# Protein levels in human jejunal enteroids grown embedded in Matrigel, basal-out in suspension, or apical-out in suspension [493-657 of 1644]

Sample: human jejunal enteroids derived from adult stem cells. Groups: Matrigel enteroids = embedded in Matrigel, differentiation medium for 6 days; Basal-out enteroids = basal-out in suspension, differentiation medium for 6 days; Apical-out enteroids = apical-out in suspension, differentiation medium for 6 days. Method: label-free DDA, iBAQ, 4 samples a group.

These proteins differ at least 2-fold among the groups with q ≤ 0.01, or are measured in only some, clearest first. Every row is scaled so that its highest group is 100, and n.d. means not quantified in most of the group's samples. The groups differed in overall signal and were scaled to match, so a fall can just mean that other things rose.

* PPP1R3D, Protein phosphatase 1 regulatory subunit 3D [O95685]	Matrigel enteroids = 8, Basal-out enteroids = 12, Apical-out enteroids = 100
* UTP15, U3 small nucleolar RNA-associated protein 15 homolog [Q8TED0]	Matrigel enteroids = 100, Basal-out enteroids = 67, Apical-out enteroids = 26
* F8A1, 40-kDa huntingtin-associated protein [P23610]	Matrigel enteroids = 15, Basal-out enteroids = 21, Apical-out enteroids = 100
* Exoc6b, Exocyst complex component 6B [A6H5Z3]	Matrigel enteroids = 17, Basal-out enteroids = 46, Apical-out enteroids = 100
* RPA3, Replication protein A 14 kDa subunit [P35244]	Matrigel enteroids = 100, Basal-out enteroids = 31, Apical-out enteroids = 15
* NDUFA3, NADH dehydrogenase [ubiquinone] 1 alpha subcomplex subunit 3 [O95167]	Matrigel enteroids = 8, Basal-out enteroids = 68, Apical-out enteroids = 100
* PDLIM2, PDZ and LIM domain protein 2 [Q96JY6]	Matrigel enteroids = 27, Basal-out enteroids = 24, Apical-out enteroids = 100
* AHR, Aryl hydrocarbon receptor [P35869]	Matrigel enteroids = 100, Basal-out enteroids = 35, Apical-out enteroids = 22
* EPB41L5, Band 4.1-like protein 5 [Q9HCM4]	Matrigel enteroids = 23, Basal-out enteroids = 100, Apical-out enteroids = 34
* MGST3, Glutathione S-transferase 3, mitochondrial [O14880]	Matrigel enteroids = 32, Basal-out enteroids = 67, Apical-out enteroids = 100
* PCYT1A, Choline-phosphate cytidylyltransferase A [P49585]	Matrigel enteroids = 30, Basal-out enteroids = 66, Apical-out enteroids = 100
* AGPAT3, 1-acyl-sn-glycerol-3-phosphate acyltransferase gamma [Q9NRZ7]	Matrigel enteroids = 25, Basal-out enteroids = 32, Apical-out enteroids = 100
* CARD10, Caspase recruitment domain-containing protein 10 [Q9BWT7]	Matrigel enteroids = 70, Basal-out enteroids = 100, Apical-out enteroids = 8
* GDA, Guanine deaminase [Q9Y2T3]	Matrigel enteroids = 30, Basal-out enteroids = 59, Apical-out enteroids = 100
* HIF1AN, Hypoxia-inducible factor 1-alpha inhibitor [Q9NWT6]	Matrigel enteroids = 100, Basal-out enteroids = 26, Apical-out enteroids = 36
* PIGQ, Phosphatidylinositol N-acetylglucosaminyltransferase subunit Q [Q9BRB3]	Matrigel enteroids = 18, Basal-out enteroids = 16, Apical-out enteroids = 100
* GNB1L, Guanine nucleotide-binding protein subunit beta-like protein 1 [Q9BYB4]	Matrigel enteroids = 100, Basal-out enteroids = 38, Apical-out enteroids = 25
* MB21D2, Nucleotidyltransferase MB21D2 [Q8IYB1]	Matrigel enteroids = 19, Basal-out enteroids = 17, Apical-out enteroids = 100
* CLNS1A, Methylosome subunit pICln [P54105]	Matrigel enteroids = 100, Basal-out enteroids = 78, Apical-out enteroids = 32
* PRR15, Proline-rich protein 15 [Q8IV56]	Matrigel enteroids = 18, Basal-out enteroids = 68, Apical-out enteroids = 100
* SPPL2B, Signal peptide peptidase-like 2B [Q8TCT7]	Matrigel enteroids = 43, Basal-out enteroids = 100, Apical-out enteroids = 28
* SETD3, Actin-histidine N-methyltransferase [Q86TU7]	Matrigel enteroids = 83, Basal-out enteroids = 100, Apical-out enteroids = 29
* MTA2, Metastasis-associated protein MTA2 [O94776]	Matrigel enteroids = 100, Basal-out enteroids = 68, Apical-out enteroids = 34
* DSG3, Desmoglein-3 [P32926]	Matrigel enteroids = 100, Basal-out enteroids = 91, Apical-out enteroids = 11
* HADHA, Trifunctional enzyme subunit alpha, mitochondrial [P40939]	Matrigel enteroids = 33, Basal-out enteroids = 56, Apical-out enteroids = 100
* NR3C1, Glucocorticoid receptor [P04150]	Matrigel enteroids = 23, Basal-out enteroids = 14, Apical-out enteroids = 100
* CANT1, Soluble calcium-activated nucleotidase 1 [Q8WVQ1]	Matrigel enteroids = 100, Basal-out enteroids = 88, Apical-out enteroids = 29
* SSRP1, FACT complex subunit SSRP1 [Q08945]	Matrigel enteroids = 100, Basal-out enteroids = 53, Apical-out enteroids = 30
* PLCB3, 1-phosphatidylinositol 4,5-bisphosphate phosphodiesterase beta-3 [Q01970]	Matrigel enteroids = 33, Basal-out enteroids = 92, Apical-out enteroids = 100
* RAPGEF6, Rap guanine nucleotide exchange factor 6 [Q8TEU7]	Matrigel enteroids = 100, Basal-out enteroids = 67, Apical-out enteroids = 18
* TJP3, Tight junction protein ZO-3 [O95049]	Matrigel enteroids = 27, Basal-out enteroids = 69, Apical-out enteroids = 100
* POLR1C, DNA-directed RNA polymerases I and III subunit RPAC1 [O15160]	Matrigel enteroids = 100, Basal-out enteroids = 82, Apical-out enteroids = 34
* CYB5A, Cytochrome b5 [P00167]	Matrigel enteroids = 22, Basal-out enteroids = 55, Apical-out enteroids = 100
* LGALS4, Galectin-4 [P56470]	Matrigel enteroids = 31, Basal-out enteroids = 96, Apical-out enteroids = 100
* LPCAT3, Lysophospholipid acyltransferase 5 [Q6P1A2]	Matrigel enteroids = 31, Basal-out enteroids = 35, Apical-out enteroids = 100
* P4HTM, Transmembrane prolyl 4-hydroxylase [Q9NXG6]	Matrigel enteroids = 100, Basal-out enteroids = 27, Apical-out enteroids = 27
* PRSS8, Prostasin [Q16651]	Matrigel enteroids = 41, Basal-out enteroids = 100, Apical-out enteroids = 31
* SPG11, Spatacsin [Q96JI7]	Matrigel enteroids = 25, Basal-out enteroids = 52, Apical-out enteroids = 100
* SORBS3, Vinexin [O60504]	Matrigel enteroids = 22, Basal-out enteroids = 16, Apical-out enteroids = 100
* ETFDH, Electron transfer flavoprotein-ubiquinone oxidoreductase, mitochondrial [Q16134]	Matrigel enteroids = 25, Basal-out enteroids = 90, Apical-out enteroids = 100
* CADM4, Cell adhesion molecule 4 [Q8NFZ8]	Matrigel enteroids = 100, Basal-out enteroids = 26, Apical-out enteroids = 17
* QSOX2, Sulfhydryl oxidase 2 [Q6ZRP7]	Matrigel enteroids = 100, Basal-out enteroids = 52, Apical-out enteroids = 22
* ETHE1, Persulfide dioxygenase ETHE1, mitochondrial [O95571]	Matrigel enteroids = 40, Basal-out enteroids = 100, Apical-out enteroids = 87
* UGDH, UDP-glucose 6-dehydrogenase [O60701]	Matrigel enteroids = 36, Basal-out enteroids = 76, Apical-out enteroids = 100
* WDR3, WD repeat-containing protein 3 [Q9UNX4]	Matrigel enteroids = 100, Basal-out enteroids = 64, Apical-out enteroids = 23
* MSH2, DNA mismatch repair protein Msh2 [P43246]	Matrigel enteroids = 100, Basal-out enteroids = 40, Apical-out enteroids = 24
* RETSAT, All-trans-retinol 13,14-reductase [Q6NUM9]	Matrigel enteroids = 35, Basal-out enteroids = 65, Apical-out enteroids = 100
* BRD2, Bromodomain-containing protein 2 [P25440]	Matrigel enteroids = 100, Basal-out enteroids = 43, Apical-out enteroids = 20
* NAP1L1, Nucleosome assembly protein 1-like 1 [P55209]	Matrigel enteroids = 100, Basal-out enteroids = 47, Apical-out enteroids = 34
* AGR3, Anterior gradient protein 3 [Q8TD06]	Matrigel enteroids = 35, Basal-out enteroids = 100, Apical-out enteroids = 49
* PPP1R1B, Protein phosphatase 1 regulatory subunit 1B [Q9UD71]	Matrigel enteroids = 91, Basal-out enteroids = 100, Apical-out enteroids = 20
* DECR1, 2,4-dienoyl-CoA reductase [(3E)-enoyl-CoA-producing], mitochondrial [Q16698]	Matrigel enteroids = 32, Basal-out enteroids = 63, Apical-out enteroids = 100
* TMC4, Voltage-gated chloride channel TMC4 [Q7Z404]	Matrigel enteroids = 30, Basal-out enteroids = 73, Apical-out enteroids = 100
* SEC23B, Protein transport protein Sec23B [Q15437]	Matrigel enteroids = 96, Basal-out enteroids = 100, Apical-out enteroids = 39
* TPRN, Taperin [Q4KMQ1]	Matrigel enteroids = 36, Basal-out enteroids = 39, Apical-out enteroids = 100
* RIGI, Antiviral innate immune response receptor RIG-I [O95786]	Matrigel enteroids = 14, Basal-out enteroids = 36, Apical-out enteroids = 100
* GPRC5A, Retinoic acid-induced protein 3 [Q8NFJ5]	Matrigel enteroids = 40, Basal-out enteroids = 100, Apical-out enteroids = 31
* PARP1, Poly [ADP-ribose] polymerase 1 [P09874]	Matrigel enteroids = 100, Basal-out enteroids = 44, Apical-out enteroids = 35
* PAK1, Serine/threonine-protein kinase PAK 1 [Q13153]	Matrigel enteroids = 34, Basal-out enteroids = 53, Apical-out enteroids = 100
* DAG1, Dystroglycan 1 [Q14118]	Matrigel enteroids = 100, Basal-out enteroids = 55, Apical-out enteroids = 28
* MMTAG2, Multiple myeloma tumor-associated protein 2 [Q9BU76]	Matrigel enteroids = 100, Basal-out enteroids = 44, Apical-out enteroids = 18
* UBAP2, Ubiquitin-associated protein 2 [Q5T6F2]	Matrigel enteroids = 100, Basal-out enteroids = 39, Apical-out enteroids = 22
* TDP2, Tyrosyl-DNA phosphodiesterase 2 [O95551]	Matrigel enteroids = 20, Basal-out enteroids = 59, Apical-out enteroids = 100
* COX6C, Cytochrome c oxidase subunit 6C [P09669]	Matrigel enteroids = 29, Basal-out enteroids = 73, Apical-out enteroids = 100
* ACAD11, Acyl-CoA dehydrogenase family member 11 [Q709F0]	Matrigel enteroids = 25, Basal-out enteroids = 23, Apical-out enteroids = 100
* DOCK9, Dedicator of cytokinesis protein 9 [Q9BZ29]	Matrigel enteroids = 100, Basal-out enteroids = 25, Apical-out enteroids = 24
* MDN1, Midasin [Q9NU22]	Matrigel enteroids = 100, Basal-out enteroids = 68, Apical-out enteroids = 16
* LGALS3, Galectin-3 [P17931]	Matrigel enteroids = 35, Basal-out enteroids = 87, Apical-out enteroids = 100
* GRB7, Growth factor receptor-bound protein 7 [Q14451]	Matrigel enteroids = 100, Basal-out enteroids = 84, Apical-out enteroids = 24
* CALB2, Calretinin [P22676]	Matrigel enteroids = 100, Basal-out enteroids = 35, Apical-out enteroids = 34
* GNL3, Guanine nucleotide-binding protein-like 3 [Q9BVP2]	Matrigel enteroids = 100, Basal-out enteroids = 63, Apical-out enteroids = 25
* TJP1, Tight junction protein 1 [Q07157]	Matrigel enteroids = 50, Basal-out enteroids = 34, Apical-out enteroids = 100
* EHD2, EH domain-containing protein 2 [Q9NZN4]	Matrigel enteroids = 78, Basal-out enteroids = 100, Apical-out enteroids = 15
* GMPS, GMP synthase [glutamine-hydrolyzing] [P49915]	Matrigel enteroids = 100, Basal-out enteroids = 67, Apical-out enteroids = 31
* Psme3, Proteasome activator complex subunit 3 [P61290]	Matrigel enteroids = 100, Basal-out enteroids = 83, Apical-out enteroids = 35
* MAN2B2, Epididymis-specific alpha-mannosidase [Q9Y2E5]	Matrigel enteroids = 20, Basal-out enteroids = 33, Apical-out enteroids = 100
* ELP3, Elongator complex protein 3 [Q9H9T3]	Matrigel enteroids = 100, Basal-out enteroids = 49, Apical-out enteroids = 23
* IMP4, U3 small nucleolar ribonucleoprotein protein IMP4 [Q96G21]	Matrigel enteroids = 100, Basal-out enteroids = 57, Apical-out enteroids = 28
* STX6, Syntaxin-6 [O43752]	Matrigel enteroids = 100, Basal-out enteroids = 38, Apical-out enteroids = 24
* SCARB1, Scavenger receptor class B member 1 [Q8WTV0]	Matrigel enteroids = 22, Basal-out enteroids = 53, Apical-out enteroids = 100
* MAOB, Amine oxidase [flavin-containing] B [P27338]	Matrigel enteroids = 40, Basal-out enteroids = 22, Apical-out enteroids = 100
* PPAT, Amidophosphoribosyltransferase [Q06203]	Matrigel enteroids = 100, Basal-out enteroids = 52, Apical-out enteroids = 30
* SNX9, Sorting nexin-9 [Q9Y5X1]	Matrigel enteroids = 37, Basal-out enteroids = 70, Apical-out enteroids = 100
* Abce1, ATP-binding cassette sub-family E member 1 [P61222]	Matrigel enteroids = 100, Basal-out enteroids = 73, Apical-out enteroids = 35
* CBLC, E3 ubiquitin-protein ligase CBL-C [Q9ULV8]	Matrigel enteroids = 33, Basal-out enteroids = 100, Apical-out enteroids = 63
* CDK1, Cyclin-dependent kinase 1 [P06493]	Matrigel enteroids = 100, Basal-out enteroids = 68, Apical-out enteroids = 35
* M6PR, Cation-dependent mannose-6-phosphate receptor [P20645]	Matrigel enteroids = 100, Basal-out enteroids = 53, Apical-out enteroids = 32
* SERPINA1, Alpha-1-antitrypsin [P01009]	Matrigel enteroids = 18, Basal-out enteroids = 100, Apical-out enteroids = 15
* HLTF, Helicase-like transcription factor [Q14527]	Matrigel enteroids = 100, Basal-out enteroids = 30, Apical-out enteroids = 13
* CEMIP2, Cell surface hyaluronidase CEMIP2 [Q9UHN6]	Matrigel enteroids = 100, Basal-out enteroids = 63, Apical-out enteroids = 22
* VDAC1, Non-selective voltage-gated ion channel VDAC1 [P21796]	Matrigel enteroids = 33, Basal-out enteroids = 54, Apical-out enteroids = 100
* GLB1L2, Beta-galactosidase-1-like protein 2 [Q8IW92]	Matrigel enteroids = 100, Basal-out enteroids = 71, Apical-out enteroids = 28
* PYGL, Glycogen phosphorylase, liver form [P06737]	Matrigel enteroids = 100, Basal-out enteroids = 24, Apical-out enteroids = 34
* IDH1, Isocitrate dehydrogenase [NADP] cytoplasmic [O75874]	Matrigel enteroids = 31, Basal-out enteroids = 54, Apical-out enteroids = 100
* BTF3, Transcription factor BTF3 [P20290]	Matrigel enteroids = 100, Basal-out enteroids = 97, Apical-out enteroids = 37
* Fntb, Protein farnesyltransferase subunit beta [Q8K2I1]	Matrigel enteroids = 100, Basal-out enteroids = 23, Apical-out enteroids = 27
* BIN1, Myc box-dependent-interacting protein 1 [O00499]	Matrigel enteroids = 100, Basal-out enteroids = 51, Apical-out enteroids = 34
* COX7A2, Cytochrome c oxidase subunit 7A2, mitochondrial [P14406]	Matrigel enteroids = 34, Basal-out enteroids = 78, Apical-out enteroids = 100
* PTK2B, Protein-tyrosine kinase 2-beta [Q14289]	Matrigel enteroids = 16, Basal-out enteroids = 85, Apical-out enteroids = 100
* CLDN3, Claudin-3 [O15551]	Matrigel enteroids = 34, Basal-out enteroids = 87, Apical-out enteroids = 100
* DDX55, ATP-dependent RNA helicase DDX55 [Q8NHQ9]	Matrigel enteroids = 50, Basal-out enteroids = 21, Apical-out enteroids = 100
* GNE, Bifunctional UDP-N-acetylglucosamine 2-epimerase/N-acetylmannosamine kinase [Q9Y223]	Matrigel enteroids = 100, Basal-out enteroids = 36, Apical-out enteroids = 26
* QTRT1, Queuine tRNA-ribosyltransferase catalytic subunit 1 [Q9BXR0]	Matrigel enteroids = 100, Basal-out enteroids = 78, Apical-out enteroids = 30
* FHIP2A, FHF complex subunit HOOK interacting protein 2A [Q5W0V3]	Matrigel enteroids = 21, Basal-out enteroids = 31, Apical-out enteroids = 100
* GCHFR, GTP cyclohydrolase 1 feedback regulatory protein [P30047]	Matrigel enteroids = 55, Basal-out enteroids = 28, Apical-out enteroids = 100
* ASAH1, Acid ceramidase [Q13510]	Matrigel enteroids = 35, Basal-out enteroids = 49, Apical-out enteroids = 100
* RNASEL, 2-5A-dependent ribonuclease [Q05823]	Matrigel enteroids = 26, Basal-out enteroids = 48, Apical-out enteroids = 100
* CREG1, Protein CREG1 [O75629]	Matrigel enteroids = 100, Basal-out enteroids = 71, Apical-out enteroids = 10
* PKLR, Pyruvate kinase PKLR [P30613]	Matrigel enteroids = 11, Basal-out enteroids = 100, Apical-out enteroids = 78
* ARSL, Arylsulfatase L [P51690]	Matrigel enteroids = 48, Basal-out enteroids = 100, Apical-out enteroids = 21
* AP5Z1, AP-5 complex subunit zeta-1 [O43299]	Matrigel enteroids = 24, Basal-out enteroids = 15, Apical-out enteroids = 100
* IFITM3, Interferon-induced transmembrane protein 3 [Q01628]	Matrigel enteroids = 22, Basal-out enteroids = 100, Apical-out enteroids = 46
* Atp1a4, Sodium/potassium-transporting ATPase subunit alpha-4 [Q9WV27]	Matrigel enteroids = 30, Basal-out enteroids = 72, Apical-out enteroids = 100
* TAOK3, Serine/threonine-protein kinase TAO3 [Q9H2K8]	Matrigel enteroids = 31, Basal-out enteroids = 56, Apical-out enteroids = 100
* COX7C, Cytochrome c oxidase subunit 7C, mitochondrial [P15954]	Matrigel enteroids = 24, Basal-out enteroids = 82, Apical-out enteroids = 100
* LRSAM1, E3 ubiquitin-protein ligase LRSAM1 [Q6UWE0]	Matrigel enteroids = 100, Basal-out enteroids = 57, Apical-out enteroids = 27
* ZFYVE26, Zinc finger FYVE domain-containing protein 26 [Q68DK2]	Matrigel enteroids = 12, Basal-out enteroids = 19, Apical-out enteroids = 100
* DGKA, Diacylglycerol kinase alpha [P23743]	Matrigel enteroids = 32, Basal-out enteroids = 51, Apical-out enteroids = 100
* EI24, Etoposide-induced protein 2.4 homolog [O14681]	Matrigel enteroids = 18, Basal-out enteroids = 100, Apical-out enteroids = 17
* RBM47, RNA-binding protein 47 [A0AV96]	Matrigel enteroids = 35, Basal-out enteroids = 66, Apical-out enteroids = 100
* GRAMD2B, GRAM domain-containing protein 2B [Q96HH9]	Matrigel enteroids = 28, Basal-out enteroids = 36, Apical-out enteroids = 100
* ANKRD13A, Ankyrin repeat domain-containing protein 13A [Q8IZ07]	Matrigel enteroids = 34, Basal-out enteroids = 48, Apical-out enteroids = 100
* BAZ2A, Bromodomain adjacent to zinc finger domain protein 2A [Q9UIF9]	Matrigel enteroids = 83, Basal-out enteroids = 100, Apical-out enteroids = 21
* SNCG, Gamma-synuclein [O76070]	Matrigel enteroids = 9, Basal-out enteroids = 43, Apical-out enteroids = 100
* ALDH5A1, Succinate-semialdehyde dehydrogenase, mitochondrial [P51649]	Matrigel enteroids = 30, Basal-out enteroids = 27, Apical-out enteroids = 100
* CCNY, Cyclin-Y [Q8ND76]	Matrigel enteroids = 11, Basal-out enteroids = 22, Apical-out enteroids = 100
* DDX56, Probable ATP-dependent RNA helicase DDX56 [Q9NY93]	Matrigel enteroids = 100, Basal-out enteroids = 69, Apical-out enteroids = 25
* TRIM28, Transcription intermediary factor 1-beta [Q13263]	Matrigel enteroids = 100, Basal-out enteroids = 55, Apical-out enteroids = 39
* SPTBN2, Spectrin beta chain, non-erythrocytic 2 [O15020]	Matrigel enteroids = 100, Basal-out enteroids = 22, Apical-out enteroids = 16
* HEATR3, HEAT repeat-containing protein 3 [Q7Z4Q2]	Matrigel enteroids = 100, Basal-out enteroids = 61, Apical-out enteroids = 29
* Prps1, Ribose-phosphate pyrophosphokinase 1 [Q9D7G0]	Matrigel enteroids = 100, Basal-out enteroids = 46, Apical-out enteroids = 33
* RABGAP1, Rab GTPase-activating protein 1 [Q9Y3P9]	Matrigel enteroids = 100, Basal-out enteroids = 43, Apical-out enteroids = 28
* LMO7, LIM domain only protein 7 [Q8WWI1]	Matrigel enteroids = 40, Basal-out enteroids = 37, Apical-out enteroids = 100
* PARN, Poly(A)-specific ribonuclease PARN [O95453]	Matrigel enteroids = 100, Basal-out enteroids = 16, Apical-out enteroids = 20
* SRP9, Signal recognition particle 9 kDa protein [P49458]	Matrigel enteroids = 100, Basal-out enteroids = 72, Apical-out enteroids = 36
* UNC119B, Protein unc-119 homolog B [A6NIH7]	Matrigel enteroids = 100, Basal-out enteroids = 51, Apical-out enteroids = 38
* KIF23, Kinesin-like protein KIF23 [Q02241]	Matrigel enteroids = 39, Basal-out enteroids = 100, Apical-out enteroids = 25
* PLEKHG6, Pleckstrin homology domain-containing family G member 6 [Q3KR16]	Matrigel enteroids = 20, Basal-out enteroids = 100, Apical-out enteroids = 74
* ABHD4, (Lyso)-N-acylphosphatidylethanolamine lipase [Q8TB40]	Matrigel enteroids = 24, Basal-out enteroids = 66, Apical-out enteroids = 100
* TMEM65, Transmembrane protein 65 [Q6PI78]	Matrigel enteroids = 30, Basal-out enteroids = 43, Apical-out enteroids = 100
* TMEM9, Proton-transporting V-type ATPase complex assembly regulator TMEM9 [Q9P0T7]	Matrigel enteroids = 100, Basal-out enteroids = 33, Apical-out enteroids = 17
* YBX3, Y-box-binding protein 3 [P16989]	Matrigel enteroids = 100, Basal-out enteroids = 98, Apical-out enteroids = 34
* MSI1, RNA-binding protein Musashi homolog 1 [O43347]	Matrigel enteroids = 37, Basal-out enteroids = 100, Apical-out enteroids = 20
* SRPK1, SRSF protein kinase 1 [Q96SB4]	Matrigel enteroids = 100, Basal-out enteroids = 94, Apical-out enteroids = 35
* FEN1, Flap endonuclease 1 [P39748]	Matrigel enteroids = 100, Basal-out enteroids = 72, Apical-out enteroids = 29
* RABL3, Rab-like protein 3 [Q5HYI8]	Matrigel enteroids = 24, Basal-out enteroids = 35, Apical-out enteroids = 100
* DSC2, Desmocollin-2 [Q02487]	Matrigel enteroids = 63, Basal-out enteroids = 100, Apical-out enteroids = 18
* HIKESHI, Protein Hikeshi [Q53FT3]	Matrigel enteroids = 100, Basal-out enteroids = 67, Apical-out enteroids = 24
* GRSF1, G-rich sequence factor 1 [Q12849]	Matrigel enteroids = 100, Basal-out enteroids = 72, Apical-out enteroids = 34
* SMC5, Structural maintenance of chromosomes protein 5 [Q8IY18]	Matrigel enteroids = 100, Basal-out enteroids = 26, Apical-out enteroids = 31
* ARL3, ADP-ribosylation factor-like protein 3 [P36405]	Matrigel enteroids = 100, Basal-out enteroids = 33, Apical-out enteroids = 24
* Stat3, Signal transducer and activator of transcription 3 [P42227]	Matrigel enteroids = 32, Basal-out enteroids = 54, Apical-out enteroids = 100
* SLC35A3, UDP-N-acetylglucosamine transporter [Q9Y2D2]	Matrigel enteroids = 26, Basal-out enteroids = 86, Apical-out enteroids = 100
* KLC4, Kinesin light chain 4 [Q9NSK0]	Matrigel enteroids = 31, Basal-out enteroids = 58, Apical-out enteroids = 100
* SCRN1, Secernin-1 [Q12765]	Matrigel enteroids = 59, Basal-out enteroids = 33, Apical-out enteroids = 100
* PSMB10, Proteasome subunit beta type-10 [P40306]	Matrigel enteroids = 35, Basal-out enteroids = 81, Apical-out enteroids = 100
* MPV17L2, Mpv17-like protein 2 [Q567V2]	Matrigel enteroids = 100, Basal-out enteroids = 32, Apical-out enteroids = 16
* SLC27A2, Long-chain fatty acid transport protein 2 [O14975]	Matrigel enteroids = 36, Basal-out enteroids = 61, Apical-out enteroids = 100
* HYPK, Huntingtin-interacting protein K [Q9NX55]	Matrigel enteroids = 100, Basal-out enteroids = 68, Apical-out enteroids = 30
* GDPD3, Lysophospholipase D GDPD3 [Q7L5L3]	Matrigel enteroids = 15, Basal-out enteroids = 14, Apical-out enteroids = 100
* STUB1, E3 ubiquitin-protein ligase CHIP [Q9UNE7]	Matrigel enteroids = 100, Basal-out enteroids = 22, Apical-out enteroids = 21
* SLBP, Histone RNA hairpin-binding protein [Q14493]	Matrigel enteroids = 26, Basal-out enteroids = 25, Apical-out enteroids = 100
* UBQLN4, Ubiquilin-4 [Q9NRR5]	Matrigel enteroids = 100, Basal-out enteroids = 52, Apical-out enteroids = 27
* GHITM, Growth hormone-inducible transmembrane protein [Q9H3K2]	Matrigel enteroids = 32, Basal-out enteroids = 66, Apical-out enteroids = 100
* TRPM4, Transient receptor potential cation channel subfamily M member 4 [Q8TD43]	Matrigel enteroids = 37, Basal-out enteroids = 100, Apical-out enteroids = 47